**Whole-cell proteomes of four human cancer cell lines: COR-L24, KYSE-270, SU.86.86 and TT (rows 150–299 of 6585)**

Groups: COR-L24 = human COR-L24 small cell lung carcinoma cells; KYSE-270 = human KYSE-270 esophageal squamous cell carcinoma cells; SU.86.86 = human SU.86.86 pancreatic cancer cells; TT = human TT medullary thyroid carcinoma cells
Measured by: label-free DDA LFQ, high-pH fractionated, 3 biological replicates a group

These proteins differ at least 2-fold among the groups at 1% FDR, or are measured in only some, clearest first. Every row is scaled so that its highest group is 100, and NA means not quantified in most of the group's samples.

CEFIP (Cardiac-enriched FHL2-interacting protein) [Q711Q0]: COR-L24 = NA, KYSE-270 = NA, SU.86.86 = <1, TT = 100; PTGR2 (Prostaglandin reductase 2) [Q8N8N7]: COR-L24 = 100, KYSE-270 = 4, SU.86.86 = 1, TT = 85; MPP7 (MAGUK p55 subfamily member 7) [Q5T2T1]: COR-L24 = 56, KYSE-270 = 100, SU.86.86 = <1, TT = 52; FNDC3A (Fibronectin type-III domain-containing protein 3A) [Q9Y2H6]: COR-L24 = <1, KYSE-270 = 83, SU.86.86 = 100, TT = 75; LUZP1 (Leucine zipper protein 1) [Q86V48]: COR-L24 = 1, KYSE-270 = 97, SU.86.86 = 100, TT = 14; AGL (Glycogen debranching enzyme) [P35573]: COR-L24 = 100, KYSE-270 = 30, SU.86.86 = 8, TT = 3; EPPK1 (Epiplakin) [P58107]: COR-L24 = 17, KYSE-270 = 87, SU.86.86 = 100, TT = 2; DSP (Desmoplakin) [P15924]: COR-L24 = 4, KYSE-270 = 100, SU.86.86 = 28, TT = 63; LTBP1 (Latent-transforming growth factor beta-binding protein 1) [Q14766]: COR-L24 = <1, KYSE-270 = 100, SU.86.86 = <1, TT = NA.
PDE2A (cGMP-dependent 3',5'-cyclic phosphodiesterase) [O00408]: COR-L24 = 100, KYSE-270 = NA, SU.86.86 = NA, TT = <1; PPIP5K2 (Inositol hexakisphosphate and diphosphoinositol-pentakisphosphate kinase 2) [O43314]: COR-L24 = 100, KYSE-270 = 5, SU.86.86 = 2, TT = 97; GCH1 (GTP cyclohydrolase 1) [P30793]: COR-L24 = <1, KYSE-270 = NA, SU.86.86 = NA, TT = 100; SCG3 (Secretogranin-3) [Q8WXD2]: COR-L24 = 2, KYSE-270 = NA, SU.86.86 = NA, TT = 100; EPB41L2 (Band 4.1-like protein 2) [O43491]: COR-L24 = NA, KYSE-270 = 100, SU.86.86 = 57, TT = 2; TANC1 (Protein TANC1) [Q9C0D5]: COR-L24 = 100, KYSE-270 = 25, SU.86.86 = 5, TT = <1; RIOX2 (Ribosomal oxygenase 2) [Q8IUF8]: COR-L24 = 3, KYSE-270 = 100, SU.86.86 = 90, TT = <1; SIPA1L3 (Signal-induced proliferation-associated 1-like protein 3) [O60292]: COR-L24 = 4, KYSE-270 = 2, SU.86.86 = 100, TT = 67; PDXP (Chronophin) [Q96GD0]: COR-L24 = 100, KYSE-270 = 1, SU.86.86 = <1, TT = 26.
PDPR (Pyruvate dehydrogenase phosphatase regulatory subunit, mitochondrial) [Q8NCN5]: COR-L24 = <1, KYSE-270 = 100, SU.86.86 = 72, TT = 52; TP53I3 (Quinone oxidoreductase PIG3) [Q53FA7]: COR-L24 = 3, KYSE-270 = 2, SU.86.86 = 6, TT = 100; SCIN (Scinderin) [Q9Y6U3]: COR-L24 = NA, KYSE-270 = <1, SU.86.86 = 4, TT = 100; TRIM3 (Tripartite motif-containing protein 3) [O75382]: COR-L24 = 100, KYSE-270 = 4, SU.86.86 = 1, TT = 71; URI1 (Unconventional prefoldin RPB5 interactor 1) [O94763]: COR-L24 = 100, KYSE-270 = 2, SU.86.86 = 30, TT = 49; TMT1A (Thiol S-methyltransferase TMT1A) [Q9H8H3]: COR-L24 = 20, KYSE-270 = <1, SU.86.86 = <1, TT = 100; KANK4 (KN motif and ankyrin repeat domain-containing protein 4) [Q5T7N3]: COR-L24 = 100, KYSE-270 = <1, SU.86.86 = NA, TT = NA; QSER1 (Glutamine and serine-rich protein 1) [Q2KHR3]: COR-L24 = 74, KYSE-270 = 99, SU.86.86 = 100, TT = 1; SLIT3 (Slit homolog 3 protein) [O75094]: COR-L24 = 41, KYSE-270 = <1, SU.86.86 = NA, TT = 100.
MYO7A (Unconventional myosin-VIIa) [Q13402]: COR-L24 = 100, KYSE-270 = NA, SU.86.86 = NA, TT = 1; IGF2BP3 (Insulin-like growth factor 2 mRNA-binding protein 3) [O00425]: COR-L24 = 35, KYSE-270 = 63, SU.86.86 = 100, TT = 3; CRIP2 (Cysteine-rich protein 2) [P52943]: COR-L24 = 100, KYSE-270 = 40, SU.86.86 = 1, TT = 48; MYO6 (Unconventional myosin-VI) [Q9UM54]: COR-L24 = 100, KYSE-270 = 6, SU.86.86 = 5, TT = 4; BLMH (Bleomycin hydrolase) [Q13867]: COR-L24 = 100, KYSE-270 = 17, SU.86.86 = 2, TT = 29; LCK (Tyrosine-protein kinase Lck) [P06239]: COR-L24 = 4, KYSE-270 = 1, SU.86.86 = 100, TT = NA; SYT2 (Synaptotagmin-2) [Q8N9I0]: COR-L24 = 9, KYSE-270 = NA, SU.86.86 = <1, TT = 100; FAH (Fumarylacetoacetase) [P16930]: COR-L24 = <1, KYSE-270 = 32, SU.86.86 = 95, TT = 100; ITPR1 (Inositol 1,4,5-trisphosphate-gated calcium channel ITPR1) [Q14643]: COR-L24 = <1, KYSE-270 = 100, SU.86.86 = <1, TT = 2.
PCP4 (Calmodulin regulator protein PCP4) [P48539]: COR-L24 = 100, KYSE-270 = NA, SU.86.86 = <1, TT = <1; TGS1 (Trimethylguanosine synthase) [Q96RS0]: COR-L24 = 100, KYSE-270 = 19, SU.86.86 = 8, TT = <1; STK10 (Serine/threonine-protein kinase 10) [O94804]: COR-L24 = 2, KYSE-270 = 100, SU.86.86 = 37, TT = 1; SV2A (Synaptic vesicle glycoprotein 2A) [Q7L0J3]: COR-L24 = 28, KYSE-270 = 1, SU.86.86 = <1, TT = 100; ADI1 (Acireductone dioxygenase) [Q9BV57]: COR-L24 = 69, KYSE-270 = 2, SU.86.86 = 19, TT = 100; TNC (Tenascin) [P24821]: COR-L24 = 8, KYSE-270 = 50, SU.86.86 = 100, TT = <1; COL14A1 (Collagen alpha-1(XIV) chain) [Q05707]: COR-L24 = 100, KYSE-270 = NA, SU.86.86 = NA, TT = <1; QPRT (Nicotinate-nucleotide pyrophosphorylase [carboxylating]) [Q15274]: COR-L24 = <1, KYSE-270 = NA, SU.86.86 = 1, TT = 100; GIT1 (ARF GTPase-activating protein GIT1) [Q9Y2X7]: COR-L24 = 100, KYSE-270 = <1, SU.86.86 = 9, TT = 64.
KRT18 (Keratin, type I cytoskeletal 18) [P05783]: COR-L24 = 3, KYSE-270 = 14, SU.86.86 = 100, TT = 19; ALDH1A3 (Retinaldehyde dehydrogenase 3) [P47895]: COR-L24 = 2, KYSE-270 = 28, SU.86.86 = 100, TT = 5; C2CD2L (Phospholipid transfer protein C2CD2L) [O14523]: COR-L24 = 56, KYSE-270 = <1, SU.86.86 = 13, TT = 100; MDK (Midkine) [P21741]: COR-L24 = 100, KYSE-270 = 5, SU.86.86 = 18, TT = 2; WDR44 (WD repeat-containing protein 44) [Q5JSH3]: COR-L24 = 100, KYSE-270 = 16, SU.86.86 = 3, TT = 62; GPX1 (Glutathione peroxidase 1) [P07203]: COR-L24 = 3, KYSE-270 = <1, SU.86.86 = 19, TT = 100; RRM2B (Ribonucleoside-diphosphate reductase subunit M2 B) [Q7LG56]: COR-L24 = 26, KYSE-270 = 2, SU.86.86 = 1, TT = 100; TGFBI (Transforming growth factor-beta-induced protein ig-h3) [Q15582]: COR-L24 = NA, KYSE-270 = 22, SU.86.86 = 100, TT = 2; NRP2 (Neuropilin-2) [O60462]: COR-L24 = 100, KYSE-270 = 5, SU.86.86 = 5, TT = 2.
ADGRL3 (Adhesion G protein-coupled receptor L3) [Q9HAR2]: COR-L24 = 100, KYSE-270 = NA, SU.86.86 = NA, TT = <1; LRIG1 (Leucine-rich repeats and immunoglobulin-like domains protein 1) [Q96JA1]: COR-L24 = 100, KYSE-270 = <1, SU.86.86 = <1, TT = <1; SYT7 (Synaptotagmin-7) [O43581]: COR-L24 = 14, KYSE-270 = <1, SU.86.86 = <1, TT = 100; TEX10 (Testis-expressed protein 10) [Q9NXF1]: COR-L24 = 16, KYSE-270 = 100, SU.86.86 = 41, TT = 3; NT5E (5'-nucleotidase) [P21589]: COR-L24 = NA, KYSE-270 = <1, SU.86.86 = 100, TT = NA; PARVA (Alpha-parvin) [Q9NVD7]: COR-L24 = 2, KYSE-270 = 64, SU.86.86 = 100, TT = 53; AOC1 (Diamine oxidase [copper-containing]) [P19801]: COR-L24 = <1, KYSE-270 = NA, SU.86.86 = NA, TT = 100; GNB5 (Guanine nucleotide-binding protein subunit beta-5) [O14775]: COR-L24 = 1, KYSE-270 = <1, SU.86.86 = NA, TT = 100; ASL (Argininosuccinate lyase) [P04424]: COR-L24 = 50, KYSE-270 = 1, SU.86.86 = 35, TT = 100.
TAP1 (Antigen peptide transporter 1) [Q03518]: COR-L24 = 3, KYSE-270 = 27, SU.86.86 = 100, TT = 12; CASZ1 (Zinc finger protein castor homolog 1) [Q86V15]: COR-L24 = 100, KYSE-270 = 50, SU.86.86 = <1, TT = 1; USP36 (Ubiquitin carboxyl-terminal hydrolase 36) [Q9P275]: COR-L24 = 9, KYSE-270 = 94, SU.86.86 = 100, TT = <1; CRYBG1 (Beta/gamma crystallin domain-containing protein 1) [Q9Y4K1]: COR-L24 = 4, KYSE-270 = 25, SU.86.86 = 100, TT = 6; TBXAS1 (Thromboxane-A synthase) [P24557]: COR-L24 = NA, KYSE-270 = NA, SU.86.86 = 100, TT = <1; BMPR2 (Bone morphogenetic protein receptor type-2) [Q13873]: COR-L24 = 100, KYSE-270 = <1, SU.86.86 = <1, TT = 3; DOP1B (Protein DOP1B) [Q9Y3R5]: COR-L24 = 61, KYSE-270 = 1, SU.86.86 = <1, TT = 100; DDHD1 (Phospholipase DDHD1) [Q8NEL9]: COR-L24 = 100, KYSE-270 = <1, SU.86.86 = NA, TT = 3; SLC7A5 (Large neutral amino acids transporter small subunit 1) [Q01650]: COR-L24 = 7, KYSE-270 = 100, SU.86.86 = 54, TT = 4.
RIMS3 (Regulating synaptic membrane exocytosis protein 3) [Q9UJD0]: COR-L24 = 100, KYSE-270 = <1, SU.86.86 = NA, TT = NA; ANLN (Anillin) [Q9NQW6]: COR-L24 = 6, KYSE-270 = 25, SU.86.86 = 100, TT = 4; EPHA4 (Ephrin type-A receptor 4) [P54764]: COR-L24 = 100, KYSE-270 = 4, SU.86.86 = <1, TT = <1; PNKP (Bifunctional polynucleotide phosphatase/kinase) [Q96T60]: COR-L24 = 84, KYSE-270 = 2, SU.86.86 = 44, TT = 100; EML1 (Echinoderm microtubule-associated protein-like 1) [O00423]: COR-L24 = 33, KYSE-270 = 1, SU.86.86 = NA, TT = 100; ARMCX1 (Armadillo repeat-containing X-linked protein 1) [Q9P291]: COR-L24 = <1, KYSE-270 = NA, SU.86.86 = 11, TT = 100; ERO1B (ERO1-like protein beta) [Q86YB8]: COR-L24 = 17, KYSE-270 = 2, SU.86.86 = 2, TT = 100; MAP1A (Microtubule-associated protein 1A) [P78559]: COR-L24 = 2, KYSE-270 = <1, SU.86.86 = NA, TT = 100; NRCAM (Neuronal cell adhesion molecule) [Q92823]: COR-L24 = 100, KYSE-270 = <1, SU.86.86 = NA, TT = 79.
DSG2 (Desmoglein-2) [Q14126]: COR-L24 = 5, KYSE-270 = 100, SU.86.86 = 58, TT = 5; PADI2 (Protein-arginine deiminase type-2) [Q9Y2J8]: COR-L24 = 100, KYSE-270 = NA, SU.86.86 = <1, TT = NA; SENP2 (Sentrin-specific protease 2) [Q9HC62]: COR-L24 = 13, KYSE-270 = 100, SU.86.86 = 1, TT = 1; CSRP2 (Cysteine and glycine-rich protein 2) [Q16527]: COR-L24 = 10, KYSE-270 = 100, SU.86.86 = 8, TT = 1; NEGR1 (Neuronal growth regulator 1) [Q7Z3B1]: COR-L24 = 94, KYSE-270 = 5, SU.86.86 = 2, TT = 100; STON2 (Stonin-2) [Q8WXE9]: COR-L24 = 57, KYSE-270 = 100, SU.86.86 = 2, TT = NA; COL12A1 (Collagen alpha-1(XII) chain) [Q99715]: COR-L24 = <1, KYSE-270 = 100, SU.86.86 = 2, TT = 2; SORCS2 (VPS10 domain-containing receptor SorCS2) [Q96PQ0]: COR-L24 = 7, KYSE-270 = NA, SU.86.86 = <1, TT = 100; SLIT2 (Slit homolog 2 protein) [O94813]: COR-L24 = 100, KYSE-270 = NA, SU.86.86 = NA, TT = <1.
TAPBPL (Tapasin-related protein) [Q9BX59]: COR-L24 = NA, KYSE-270 = 1, SU.86.86 = 87, TT = 100; GGH (Gamma-glutamyl hydrolase) [Q92820]: COR-L24 = 4, KYSE-270 = 23, SU.86.86 = 21, TT = 100; CORO1A (Coronin-1A) [P31146]: COR-L24 = 5, KYSE-270 = 10, SU.86.86 = 39, TT = 100; AHNAK2 (Protein AHNAK2) [Q8IVF2]: COR-L24 = 3, KYSE-270 = 16, SU.86.86 = 100, TT = NA; COA7 (Cytochrome c oxidase assembly factor 7) [Q96BR5]: COR-L24 = 3, KYSE-270 = 100, SU.86.86 = 19, TT = 2; ARSA (Arylsulfatase A) [P15289]: COR-L24 = 15, KYSE-270 = 9, SU.86.86 = 1, TT = 100; ISG15 (Ubiquitin-like protein ISG15) [P05161]: COR-L24 = 2, KYSE-270 = 27, SU.86.86 = 100, TT = 18; MICAL1 ([F-actin]-monooxygenase MICAL1) [Q8TDZ2]: COR-L24 = 100, KYSE-270 = NA, SU.86.86 = 2, TT = 43; DPYSL3 (Dihydropyrimidinase-related protein 3) [Q14195]: COR-L24 = 88, KYSE-270 = 7, SU.86.86 = 4, TT = 100.
TUBB2B (Tubulin beta-2B chain) [Q9BVA1]: COR-L24 = 100, KYSE-270 = 4, SU.86.86 = 2, TT = 37; CD14 (Monocyte differentiation antigen CD14) [P08571]: COR-L24 = <1, KYSE-270 = NA, SU.86.86 = NA, TT = 100; PTPRU (Receptor-type tyrosine-protein phosphatase U) [Q92729]: COR-L24 = 100, KYSE-270 = <1, SU.86.86 = 1, TT = NA; ANKRD24 (Ankyrin repeat domain-containing protein 24) [Q8TF21]: COR-L24 = 100, KYSE-270 = NA, SU.86.86 = 2, TT = <1; WARS2 (Tryptophan--tRNA ligase, mitochondrial) [Q9UGM6]: COR-L24 = 16, KYSE-270 = 100, SU.86.86 = 23, TT = 2; CTSL (Procathepsin L) [P07711]: COR-L24 = NA, KYSE-270 = 59, SU.86.86 = 100, TT = 2; MRTFB (Myocardin-related transcription factor B) [Q9ULH7]: COR-L24 = 25, KYSE-270 = 11, SU.86.86 = 1, TT = 100; EFR3B (Protein EFR3 homolog B) [Q9Y2G0]: COR-L24 = 100, KYSE-270 = 5, SU.86.86 = 1, TT = 3; AMPD2 (AMP deaminase 2) [Q01433]: COR-L24 = 65, KYSE-270 = 87, SU.86.86 = 3, TT = 100.
AKR1C1 (Aldo-keto reductase family 1 member C1) [Q04828]: COR-L24 = 1, KYSE-270 = NA, SU.86.86 = 100, TT = 28; INSR (Insulin receptor) [P06213]: COR-L24 = 100, KYSE-270 = 33, SU.86.86 = 1, TT = 42; CAVIN1 (Caveolae-associated protein 1) [Q6NZI2]: COR-L24 = <1, KYSE-270 = 100, SU.86.86 = 26, TT = NA; LRP8 (Low-density lipoprotein receptor-related protein 8) [Q14114]: COR-L24 = 98, KYSE-270 = 1, SU.86.86 = 100, TT = 1; PLIN2 (Perilipin-2) [Q99541]: COR-L24 = 100, KYSE-270 = 16, SU.86.86 = 2, TT = NA; MAP2K6 (Dual specificity mitogen-activated protein kinase kinase 6) [P52564]: COR-L24 = 100, KYSE-270 = <1, SU.86.86 = NA, TT = NA; MEX3A (RNA-binding protein MEX3A) [A1L020]: COR-L24 = 100, KYSE-270 = <1, SU.86.86 = NA, TT = 3; LDHB (L-lactate dehydrogenase B chain) [P07195]: COR-L24 = 100, KYSE-270 = 69, SU.86.86 = 85, TT = 4; FAM83H (Protein FAM83H) [Q6ZRV2]: COR-L24 = 4, KYSE-270 = 60, SU.86.86 = 100, TT = 13.
C7orf25 (UPF0415 protein C7orf25) [Q9BPX7]: COR-L24 = 62, KYSE-270 = 2, SU.86.86 = NA, TT = 100; GHDC (GH3 domain-containing protein) [Q8N2G8]: COR-L24 = 3, KYSE-270 = 25, SU.86.86 = 30, TT = 100; ARG2 (Arginase-2, mitochondrial) [P78540]: COR-L24 = 100, KYSE-270 = 2, SU.86.86 = 2, TT = 56; AKR1A1 (Aldo-keto reductase family 1 member A1) [P14550]: COR-L24 = 100, KYSE-270 = 15, SU.86.86 = 6, TT = 36; DHX33 (ATP-dependent RNA helicase DHX33) [Q9H6R0]: COR-L24 = 25, KYSE-270 = 88, SU.86.86 = 100, TT = 2; PREX1 (Phosphatidylinositol 3,4,5-trisphosphate-dependent Rac exchanger 1 protein) [Q8TCU6]: COR-L24 = 100, KYSE-270 = NA, SU.86.86 = <1, TT = NA; IGSF3 (Immunoglobulin superfamily member 3) [O75054]: COR-L24 = 100, KYSE-270 = 49, SU.86.86 = 3, TT = NA; VWA8 (von Willebrand factor A domain-containing protein 8) [A3KMH1]: COR-L24 = 3, KYSE-270 = 100, SU.86.86 = 43, TT = 52; TBC1D17 (TBC1 domain family member 17) [Q9HA65]: COR-L24 = 100, KYSE-270 = 3, SU.86.86 = 2, TT = 48.
NDRG1 (Protein NDRG1) [Q92597]: COR-L24 = 66, KYSE-270 = 49, SU.86.86 = 3, TT = 100; GSK3A (Glycogen synthase kinase-3 alpha) [P49840]: COR-L24 = 100, KYSE-270 = 3, SU.86.86 = 10, TT = 65; SH3BGRL (Adapter SH3BGRL) [O75368]: COR-L24 = NA, KYSE-270 = 4, SU.86.86 = 3, TT = 100; PICK1 (PRKCA-binding protein) [Q9NRD5]: COR-L24 = 88, KYSE-270 = 2, SU.86.86 = 12, TT = 100; GPT2 (Alanine aminotransferase 2) [Q8TD30]: COR-L24 = 30, KYSE-270 = 64, SU.86.86 = 100, TT = 2; GALNT2 (Polypeptide N-acetylgalactosaminyltransferase 2) [Q10471]: COR-L24 = 5, KYSE-270 = 50, SU.86.86 = 80, TT = 100; DST (Dystonin) [Q03001]: COR-L24 = 51, KYSE-270 = 10, SU.86.86 = 100, TT = 3; VANGL2 (Vang-like protein 2) [Q9ULK5]: COR-L24 = 100, KYSE-270 = 3, SU.86.86 = NA, TT = 1; AGRN (Agrin) [O00468]: COR-L24 = 12, KYSE-270 = 69, SU.86.86 = 100, TT = <1.
ARHGAP18 (Rho GTPase-activating protein 18) [Q8N392]: COR-L24 = 76, KYSE-270 = 3, SU.86.86 = 100, TT = 2; RABGGTA (Geranylgeranyl transferase type-2 subunit alpha) [Q92696]: COR-L24 = 100, KYSE-270 = 2, SU.86.86 = 18, TT = 78; AKT3 (RAC-gamma serine/threonine-protein kinase) [Q9Y243]: COR-L24 = 100, KYSE-270 = NA, SU.86.86 = 1, TT = 38; CAMKV (CaM kinase-like vesicle-associated protein) [Q8NCB2]: COR-L24 = NA, KYSE-270 = 100, SU.86.86 = NA, TT = 1; AUH (Methylglutaconyl-CoA hydratase, mitochondrial) [Q13825]: COR-L24 = 4, KYSE-270 = 100, SU.86.86 = 3, TT = 91; ACSS1 (Acetyl-coenzyme A synthetase 2-like, mitochondrial) [Q9NUB1]: COR-L24 = 2, KYSE-270 = 100, SU.86.86 = 61, TT = 35; ATP1B1 (Sodium/potassium-transporting ATPase subunit beta-1) [P05026]: COR-L24 = 100, KYSE-270 = 5, SU.86.86 = 86, TT = 63; CAV1 (Caveolin-1) [Q03135]: COR-L24 = 2, KYSE-270 = 100, SU.86.86 = 54, TT = NA; FST (Follistatin) [P19883]: COR-L24 = 2, KYSE-270 = NA, SU.86.86 = 100, TT = 1.
SYNE2 (Nesprin-2) [Q8WXH0]: COR-L24 = 100, KYSE-270 = 65, SU.86.86 = 6, TT = 23; SRGAP1 (SLIT-ROBO Rho GTPase-activating protein 1) [Q7Z6B7]: COR-L24 = 100, KYSE-270 = 2, SU.86.86 = 2, TT = 1; SLC16A3 (Monocarboxylate transporter 4) [O15427]: COR-L24 = 4, KYSE-270 = 26, SU.86.86 = 100, TT = 2; CSRP1 (Cysteine and glycine-rich protein 1) [P21291]: COR-L24 = 4, KYSE-270 = 13, SU.86.86 = 17, TT = 100; FREM2 (FRAS1-related extracellular matrix protein 2) [Q5SZK8]: COR-L24 = 100, KYSE-270 = 2, SU.86.86 = NA, TT = 3; ENPP1 (Ectonucleotide pyrophosphatase/phosphodiesterase family member 1) [P22413]: COR-L24 = NA, KYSE-270 = 61, SU.86.86 = 2, TT = 100.